**Proteome of mouse bone marrow-derived dendritic cells over 24 hours of mouse hepatitis virus A59 infection**

Mouse bone marrow cells were grown with GM-CSF to generate dendritic cells. These were then mock-infected or infected with mouse hepatitis virus strain A59 at an MOI of 1 and harvested at 16 and 24 hours. MHV-A59 is a mouse betacoronavirus, related to SARS-CoV-2, that is widely used as a safer model of coronavirus infection and host innate immunity. The three conditions were compared by stable-isotope dimethyl labelling.

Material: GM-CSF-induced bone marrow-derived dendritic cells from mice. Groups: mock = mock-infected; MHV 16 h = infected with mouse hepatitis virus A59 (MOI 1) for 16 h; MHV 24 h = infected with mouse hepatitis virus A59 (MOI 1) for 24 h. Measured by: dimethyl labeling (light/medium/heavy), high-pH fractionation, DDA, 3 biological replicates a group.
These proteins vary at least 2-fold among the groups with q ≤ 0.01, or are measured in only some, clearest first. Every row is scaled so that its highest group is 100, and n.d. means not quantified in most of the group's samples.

Gene	Description	mock	MHV 16 h	MHV 24 h
Mcmbp	Mini-chromosome maintenance complex-binding protein	2	100	72
Acod1	Cis-aconitate decarboxylase	10	58	100
Slfn5	Schlafen family member 5	10	54	100
Ifit3	Interferon-induced protein with tetratricopeptide repeats 3	10	26	100
Rsad2	S-adenosylmethionine-dependent nucleotide dehydratase RSAD2	13	50	100
Nup43	Nucleoporin Nup43	100	13	13
Gbp2	Guanylate-binding protein 2	23	68	100
Stat1	Signal transducer and activator of transcription 1	30	59	100
Bst2	Bone marrow stromal antigen 2	24	100	91
Pld3	5'-3' exonuclease PLD3	100	53	31
Gbp3	Guanylate-binding protein 3	37	90	100
H2-Ab1	H-2 class II histocompatibility antigen, A beta chain	44	98	100
Srp68	Signal recognition particle subunit SRP68	100	34	35
H2-Aa	H-2 class II histocompatibility antigen, A-U alpha chain	37	100	93
Lrp1	Prolow-density lipoprotein receptor-related protein 1	100	58	40
Lyz2	Lysozyme C-2	100	44	42
Rnf213	E3 ubiquitin-protein ligase RNF213	45	85	100
Lsp1	Lymphocyte-specific protein 1	100	41	47
Pyhin1	Pyrin and HIN domain-containing protein 1	42	100	97
Tubb4b/Tubb4a	Tubulin beta-4B chain	100	49	88
Ppt1	Palmitoyl-protein thioesterase 1	100	67	47

Classic interferon-stimulated proteins such as Ifit3, Rsad2 (viperin), Gbp2, Gbp3, Stat1, Slfn5 and the itaconate-producing enzyme Acod1 rise step by step from mock to 16 h and peak at 24 h, which fits a mounting antiviral response. The MHC class II chains H2-Aa and H2-Ab1 are also higher in infected cells, consistent with dendritic-cell activation. GM-CSF bone marrow cultures also contain macrophage-like cells, so some changes, such as lower lysozyme Lyz2, may partly reflect shifts in cell composition.